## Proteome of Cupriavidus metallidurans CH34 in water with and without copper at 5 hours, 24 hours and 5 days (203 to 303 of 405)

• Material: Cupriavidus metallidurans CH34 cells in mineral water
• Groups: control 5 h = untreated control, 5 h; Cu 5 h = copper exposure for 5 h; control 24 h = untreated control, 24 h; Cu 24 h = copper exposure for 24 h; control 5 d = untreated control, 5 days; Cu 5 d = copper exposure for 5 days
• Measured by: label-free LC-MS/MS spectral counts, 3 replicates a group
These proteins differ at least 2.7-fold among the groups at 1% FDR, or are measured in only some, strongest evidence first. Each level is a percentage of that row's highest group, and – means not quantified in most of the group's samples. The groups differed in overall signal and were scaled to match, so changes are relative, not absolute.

Phasin (PHA-granule associated protein) (phaP): control 5 h = 79, Cu 5 h = 91, control 24 h = 54, Cu 24 h = 100, control 5 d = 27, Cu 5 d = 72; DUF4136 domain-containing protein (Rmet_1595): control 5 h = 41, Cu 5 h = 47, control 24 h = 84, Cu 24 h = 27, control 5 d = 100, Cu 5 d = 21; 3-carboxy-cis,cis-muconate cycloisomerase (pcaB): control 5 h = 54, Cu 5 h = –, control 24 h = 68, Cu 24 h = 29, control 5 d = 100, Cu 5 d = 17; Large ribosomal subunit protein uL29 (rpmC): control 5 h = –, Cu 5 h = –, control 24 h = –, Cu 24 h = –, control 5 d = 11, Cu 5 d = 100; Enoyl-CoA hydratase/isomerase (Rmet_2022): control 5 h = 77, Cu 5 h = 85, control 24 h = 35, Cu 24 h = 90, control 5 d = 28, Cu 5 d = 100; Ubiquinone biosynthesis hydroxylase, UbiH/UbiF/VisC/COQ6 family (Rmet_3191): control 5 h = 57, Cu 5 h = 52, control 24 h = 81, Cu 24 h = 19, control 5 d = 100, Cu 5 d = 49; Fused isobutyryl-CoA mutase (icmF): control 5 h = 59, Cu 5 h = 35, control 24 h = 100, Cu 24 h = 23, control 5 d = 39, Cu 5 d = 28; AMP-dependent synthetase and ligase, putative acetate-CoA ligase (Rmet_5743): control 5 h = 57, Cu 5 h = 22, control 24 h = 100, Cu 24 h = 15, control 5 d = 56, Cu 5 d = 29; Gly-zipper_YMGG domain-containing protein (Rmet_1704): control 5 h = 90, Cu 5 h = 70, control 24 h = 74, Cu 24 h = 100, control 5 d = 49, Cu 5 d = 31; Uncharacterized protein (Rmet_2450): control 5 h = 21, Cu 5 h = 30, control 24 h = 72, Cu 24 h = 60, control 5 d = 100, Cu 5 d = 28; Alanine racemase (alr): control 5 h = 46, Cu 5 h = 72, control 24 h = 36, Cu 24 h = 18, control 5 d = 45, Cu 5 d = 100; Peptide deformylase (def): control 5 h = 22, Cu 5 h = 37, control 24 h = 44, Cu 24 h = –, control 5 d = 100, Cu 5 d = 52; Phosphogluconate dehydratase (edd): control 5 h = 79, Cu 5 h = 96, control 24 h = 62, Cu 24 h = 100, control 5 d = 29, Cu 5 d = 76; Uncharacterized protein (Rmet_6080): control 5 h = 100, Cu 5 h = 83, control 24 h = 85, Cu 24 h = 54, control 5 d = 35, Cu 5 d = 84; Fructose-1,6-bisphosphatase class 1 2 (fbp2): control 5 h = 64, Cu 5 h = 61, control 24 h = 40, Cu 24 h = 63, control 5 d = 27, Cu 5 d = 100; Dipeptide transporter ATP-binding component of ABC superfamily (dppD): control 5 h = –, Cu 5 h = –, control 24 h = 15, Cu 24 h = –, control 5 d = 100, Cu 5 d = –; Cell division topological specificity factor (minE): control 5 h = 22, Cu 5 h = 20, control 24 h = 12, Cu 24 h = 25, control 5 d = 43, Cu 5 d = 100; Bifunctional (P)ppGpp synthetase II and guanosine-3',5'-bis pyrophosphate 3'-pyrophosphohydrolase (spoT): control 5 h = 42, Cu 5 h = 39, control 24 h = 22, Cu 24 h = –, control 5 d = 100, Cu 5 d = 52; DUF2950 domain-containing protein (Rmet_1696): control 5 h = 90, Cu 5 h = 57, control 24 h = 100, Cu 24 h = 36, control 5 d = 67, Cu 5 d = 35; Quinolinate phosphoribosyltransferase [decarboxylating] (nadC): control 5 h = 33, Cu 5 h = 27, control 24 h = 50, Cu 24 h = 100, control 5 d = 43, Cu 5 d = 91; LysM domain-containing protein (Rmet_3566): control 5 h = 64, Cu 5 h = 65, control 24 h = 65, Cu 24 h = 100, control 5 d = 28, Cu 5 d = 38; Uncharacterized YceI-like periplasmic protein (Rmet_2954): control 5 h = 54, Cu 5 h = 58, control 24 h = 66, Cu 24 h = 100, control 5 d = 19, Cu 5 d = 58; Ribosomal protein uS12 methylthiotransferase RimO (rimO): control 5 h = 60, Cu 5 h = 80, control 24 h = 24, Cu 24 h = 49, control 5 d = 19, Cu 5 d = 100.
Universal stress protein (uspA5): control 5 h = 13, Cu 5 h = 13, control 24 h = 20, Cu 24 h = 41, control 5 d = 16, Cu 5 d = 100; Hydrogenase maturation factor (hypD2): control 5 h = 57, Cu 5 h = 55, control 24 h = 23, Cu 24 h = 35, control 5 d = 39, Cu 5 d = 100; ((NiFe) hydrogenase C-terminal protease) (hoxW): control 5 h = 69, Cu 5 h = 64, control 24 h = 22, Cu 24 h = 49, control 5 d = 28, Cu 5 d = 100; Chromosome partition protein Smc (smc): control 5 h = 28, Cu 5 h = 29, control 24 h = 36, Cu 24 h = 48, control 5 d = 60, Cu 5 d = 100; Uncharacterized protein (Rmet_5280): control 5 h = 50, Cu 5 h = 54, control 24 h = 36, Cu 24 h = 100, control 5 d = 19, Cu 5 d = 68; Putative histone-lysine N-methyltransferase (Rmet_3537): control 5 h = 100, Cu 5 h = 79, control 24 h = 78, Cu 24 h = 44, control 5 d = 31, Cu 5 d = 17; Amino acid processing enzyme (Aldolase or racemase) (Rmet_4194): control 5 h = 47, Cu 5 h = 41, control 24 h = 100, Cu 24 h = 15, control 5 d = 92, Cu 5 d = 54; Uncharacterized protein (Rmet_1971): control 5 h = 35, Cu 5 h = 33, control 24 h = 52, Cu 24 h = 100, control 5 d = 34, Cu 5 d = 25; Outer membrane lipoprotein (Rmet_3070): control 5 h = 49, Cu 5 h = 100, control 24 h = 22, Cu 24 h = 70, control 5 d = 46, Cu 5 d = 58; DUF2092 domain-containing protein (Rmet_5405): control 5 h = 97, Cu 5 h = 81, control 24 h = 97, Cu 24 h = 31, control 5 d = 100, Cu 5 d = 65; Amino-acid acetyltransferase (argAB): control 5 h = 33, Cu 5 h = 16, control 24 h = 66, Cu 24 h = 100, control 5 d = 44, Cu 5 d = 19; 4-hydroxy-3-methylbut-2-en-1-yl diphosphate synthase (flavodoxin) (ispG): control 5 h = 38, Cu 5 h = 59, control 24 h = 23, Cu 24 h = 79, control 5 d = 29, Cu 5 d = 100; Gluconaat transporter (gntT): control 5 h = 48, Cu 5 h = 22, control 24 h = 44, Cu 24 h = 64, control 5 d = 100, Cu 5 d = 65; Thioredoxin domain-containing protein (Rmet_2636): control 5 h = 26, Cu 5 h = 29, control 24 h = 48, Cu 24 h = 67, control 5 d = 70, Cu 5 d = 100; Phosphoenolpyruvate mutase (pepM): control 5 h = 23, Cu 5 h = 25, control 24 h = 21, Cu 24 h = 27, control 5 d = 43, Cu 5 d = 100; Copper resistance C protein (copC2): control 5 h = –, Cu 5 h = –, control 24 h = –, Cu 24 h = –, control 5 d = 15, Cu 5 d = 100; Uncharacterized protein (Rmet_3043): control 5 h = 14, Cu 5 h = 36, control 24 h = 24, Cu 24 h = 35, control 5 d = 56, Cu 5 d = 100; Multidrug efflux system protein (Rmet_3925): control 5 h = 16, Cu 5 h = 35, control 24 h = 35, Cu 24 h = 61, control 5 d = 82, Cu 5 d = 100; DNA polymerase I (polA): control 5 h = 69, Cu 5 h = 63, control 24 h = 70, Cu 24 h = 15, control 5 d = 100, Cu 5 d = 65; Putative serine protein kinase (yeaG): control 5 h = 100, Cu 5 h = 82, control 24 h = 76, Cu 24 h = 72, control 5 d = 49, Cu 5 d = 35; Regulator of nucleoside diphosphate kinase (rnk): control 5 h = 48, Cu 5 h = 85, control 24 h = 23, Cu 24 h = 100, control 5 d = 31, Cu 5 d = 74; FUSC family protein (Rmet_3730): control 5 h = 44, Cu 5 h = 37, control 24 h = 62, Cu 24 h = 18, control 5 d = 100, Cu 5 d = 32; Biopolymer transport channel protein (exbB2): control 5 h = 15, Cu 5 h = 53, control 24 h = 85, Cu 24 h = 69, control 5 d = 97, Cu 5 d = 100.
Beta-alanine-pyruvate aminotransferase (aptA): control 5 h = 90, Cu 5 h = 93, control 24 h = 73, Cu 24 h = 100, control 5 d = 36, Cu 5 d = 79; Phosphate regulon transcriptional regulatory protein PhoB (phoB): control 5 h = 75, Cu 5 h = 72, control 24 h = 37, Cu 24 h = 100, control 5 d = 34, Cu 5 d = 70; Thiol:disulfide interchange protein (dsbC): control 5 h = 98, Cu 5 h = 78, control 24 h = 72, Cu 24 h = 100, control 5 d = 28, Cu 5 d = 27; p-Type ATPase involved in Cu(I) efflux CopF (copF): control 5 h = 22, Cu 5 h = 34, control 24 h = 34, Cu 24 h = 16, control 5 d = 49, Cu 5 d = 100; DUF1269 domain-containing protein (Rmet_5876): control 5 h = –, Cu 5 h = 26, control 24 h = 51, Cu 24 h = –, control 5 d = 100, Cu 5 d = 18; Protein RecA (recA): control 5 h = 69, Cu 5 h = 69, control 24 h = 67, Cu 24 h = 100, control 5 d = 35, Cu 5 d = 57; Putative branched-chain amino acid ABC transporter, periplasmic component (Rmet_5877): control 5 h = –, Cu 5 h = 100, control 24 h = –, Cu 24 h = 70, control 5 d = –, Cu 5 d = 19; Putative transcriptional regulator (Rmet_3937): control 5 h = 26, Cu 5 h = 26, control 24 h = 40, Cu 24 h = –, control 5 d = 100, Cu 5 d = 76; Lysophospholipase (pldB): control 5 h = 22, Cu 5 h = 22, control 24 h = 50, Cu 24 h = –, control 5 d = 100, Cu 5 d = 29; Homocysteine S-methyltransferase (bhmT): control 5 h = 32, Cu 5 h = 62, control 24 h = 20, Cu 24 h = 32, control 5 d = 21, Cu 5 d = 100; Histone-like DNA-binding protein (Rmet_4742): control 5 h = 51, Cu 5 h = 57, control 24 h = 41, Cu 24 h = 25, control 5 d = 96, Cu 5 d = 100; Putative patatin-like phospholipase (Rmet_4898): control 5 h = 35, Cu 5 h = 19, control 24 h = 36, Cu 24 h = 22, control 5 d = 100, Cu 5 d = 14; HoxQ protein involved in nickel incorporation into hydrogenase-1 proteins(Belongs to CMGI-2) (hoxQ): control 5 h = 100, Cu 5 h = 20, control 24 h = 46, Cu 24 h = –, control 5 d = –, Cu 5 d = 53; AMP-dependent synthetase and ligase (Rmet_5438): control 5 h = 43, Cu 5 h = 22, control 24 h = 100, Cu 24 h = –, control 5 d = 44, Cu 5 d = 19; Multidrug efflux system (MFS family) (emrA): control 5 h = 94, Cu 5 h = 100, control 24 h = 79, Cu 24 h = 34, control 5 d = 17, Cu 5 d = 39; Znf/thioredoxin_put domain-containing protein (Rmet_3067): control 5 h = 41, Cu 5 h = 100, control 24 h = 25, Cu 24 h = 23, control 5 d = 65, Cu 5 d = 99; Thiol:disulfide interchange protein DsbD (dsbD): control 5 h = 66, Cu 5 h = 95, control 24 h = 55, Cu 24 h = 100, control 5 d = 22, Cu 5 d = 62; DUF4845 domain-containing protein (Rmet_2419): control 5 h = 86, Cu 5 h = 44, control 24 h = 88, Cu 24 h = 100, control 5 d = 26, Cu 5 d = 39; DUF47 domain-containing protein (Rmet_1974): control 5 h = 25, Cu 5 h = 26, control 24 h = 22, Cu 24 h = 28, control 5 d = 100, Cu 5 d = 81; Uncharacterized protein (Rmet_4689): control 5 h = 70, Cu 5 h = 45, control 24 h = 85, Cu 24 h = 64, control 5 d = 100, Cu 5 d = 29; Protein translocase subunit SecD (secD): control 5 h = 92, Cu 5 h = 100, control 24 h = 78, Cu 24 h = 79, control 5 d = 72, Cu 5 d = 32; Conserved hypothetical signal peptide protein (Rmet_1183): control 5 h = 41, Cu 5 h = 43, control 24 h = 100, Cu 24 h = 24, control 5 d = 43, Cu 5 d = 26; Octaprenyl diphosphate synthase (ispB): control 5 h = 33, Cu 5 h = 34, control 24 h = 29, Cu 24 h = 34, control 5 d = 100, Cu 5 d = 98.
Peptide chain release factor 3 (prfC): control 5 h = 66, Cu 5 h = 100, control 24 h = 74, Cu 24 h = 25, control 5 d = 95, Cu 5 d = 63; Histidine kinase (phcS): control 5 h = 64, Cu 5 h = 100, control 24 h = 61, Cu 24 h = 21, control 5 d = 79, Cu 5 d = 60; Histone-like nucleoid-structuring protein H-NS (Rmet_5562): control 5 h = –, Cu 5 h = 23, control 24 h = –, Cu 24 h = 21, control 5 d = 91, Cu 5 d = 100; Alkyl hydroperoxide reductase C (ahpC): control 5 h = 68, Cu 5 h = 71, control 24 h = 55, Cu 24 h = 100, control 5 d = 37, Cu 5 d = 65; Fructose-1,6-bisphosphate aldolase (cbbA2): control 5 h = 94, Cu 5 h = 67, control 24 h = 37, Cu 24 h = 24, control 5 d = 71, Cu 5 d = 100; SPOR domain-containing protein (Rmet_2462): control 5 h = 100, Cu 5 h = 96, control 24 h = 77, Cu 24 h = 64, control 5 d = 31, Cu 5 d = 62; Lipid-A-disaccharide synthase (lpxB): control 5 h = 24, Cu 5 h = 31, control 24 h = 78, Cu 24 h = 52, control 5 d = 100, Cu 5 d = 61; Cold-shock DNA-binding protein family (csp): control 5 h = 80, Cu 5 h = 100, control 24 h = 84, Cu 24 h = 50, control 5 d = 50, Cu 5 d = 26; Phosphoglycerate kinase (pgk1): control 5 h = 81, Cu 5 h = 92, control 24 h = 69, Cu 24 h = 23, control 5 d = 48, Cu 5 d = 100; Uncharacterized protein (Rmet_4688): control 5 h = 45, Cu 5 h = 35, control 24 h = 100, Cu 24 h = 57, control 5 d = 77, Cu 5 d = 19; NAD-dependent epimerase/dehydratase (Rmet_2094): control 5 h = 49, Cu 5 h = 47, control 24 h = 27, Cu 24 h = 24, control 5 d = 100, Cu 5 d = 89; Small ribosomal subunit protein uS14 (rpsN): control 5 h = 58, Cu 5 h = 100, control 24 h = 36, Cu 24 h = 23, control 5 d = 35, Cu 5 d = 75; Putative Na/Pi cotransporter II-related (Rmet_1777): control 5 h = 16, Cu 5 h = 25, control 24 h = 66, Cu 24 h = 41, control 5 d = 100, Cu 5 d = 66; ATP-dependent zinc metalloprotease FtsH (ftsH): control 5 h = 86, Cu 5 h = 100, control 24 h = 62, Cu 24 h = 100, control 5 d = 37, Cu 5 d = 88; DSBA oxidoreductase (Rmet_5788): control 5 h = 61, Cu 5 h = 95, control 24 h = 30, Cu 24 h = 100, control 5 d = 24, Cu 5 d = 75; Putative acyl-CoA transferase/carnitine dehydratase (Rmet_0819): control 5 h = 76, Cu 5 h = 62, control 24 h = 64, Cu 24 h = 33, control 5 d = 100, Cu 5 d = 52; Glycerol kinase (glpK): control 5 h = 22, Cu 5 h = 22, control 24 h = 50, Cu 24 h = –, control 5 d = 100, Cu 5 d = 34; Heavy metal cation tricomponent efflux, membrane fusion protein HmvB (CzcB-like) (hmvB): control 5 h = 55, Cu 5 h = 85, control 24 h = 74, Cu 24 h = 100, control 5 d = 23, Cu 5 d = –; Putative Pirin-related protein (Rmet_0798): control 5 h = 33, Cu 5 h = 42, control 24 h = 55, Cu 24 h = 100, control 5 d = 20, Cu 5 d = 33; Carbon monoxide dehydrogenase accessory protein (coxI): control 5 h = 88, Cu 5 h = 50, control 24 h = 100, Cu 24 h = 41, control 5 d = 86, Cu 5 d = 26; Glutathione peroxidase (Rmet_0018): control 5 h = 100, Cu 5 h = 51, control 24 h = 95, Cu 24 h = 81, control 5 d = 63, Cu 5 d = 19; D-Lactate dehydrogenase (Cytochrome) (dld): control 5 h = 58, Cu 5 h = 23, control 24 h = 100, Cu 24 h = 66, control 5 d = 84, Cu 5 d = 46; GTPase HflX (hflX): control 5 h = 26, Cu 5 h = 62, control 24 h = 26, Cu 24 h = 27, control 5 d = 48, Cu 5 d = 100.
DNA-directed RNA polymerase subunit omega (rpoZ): control 5 h = 34, Cu 5 h = 46, control 24 h = 23, Cu 24 h = 32, control 5 d = 45, Cu 5 d = 100; Adenosine specific kinase (Rmet_5336): control 5 h = 43, Cu 5 h = 22, control 24 h = 100, Cu 24 h = 31, control 5 d = 97, Cu 5 d = –; Glyoxylate reductase (gyaR): control 5 h = 87, Cu 5 h = 93, control 24 h = 96, Cu 24 h = 35, control 5 d = 98, Cu 5 d = 100; DUF2863 family protein (Rmet_2494): control 5 h = 67, Cu 5 h = 56, control 24 h = 68, Cu 24 h = 33, control 5 d = 100, Cu 5 d = 70; HypB1 GTP hydrolase involved in nickel liganding into hydrogenases (CMGI-2) (hypB1): control 5 h = 100, Cu 5 h = 45, control 24 h = 52, Cu 24 h = –, control 5 d = –, Cu 5 d = 20; Beta-hexosaminidase (nagZ): control 5 h = 58, Cu 5 h = 74, control 24 h = 73, Cu 24 h = 26, control 5 d = 100, Cu 5 d = 75; Type II secretion system core protein G (gspG): control 5 h = 43, Cu 5 h = 24, control 24 h = 76, Cu 24 h = 100, control 5 d = 75, Cu 5 d = 91; Acyl-CoA dehydrogenase-like protein (Rmet_4575): control 5 h = 71, Cu 5 h = 31, control 24 h = 61, Cu 24 h = 100, control 5 d = 24, Cu 5 d = 53; Isoquinoline 1-oxidoreductase subunit alpha (iorA): control 5 h = 100, Cu 5 h = 93, control 24 h = 58, Cu 24 h = 27, control 5 d = 87, Cu 5 d = 74.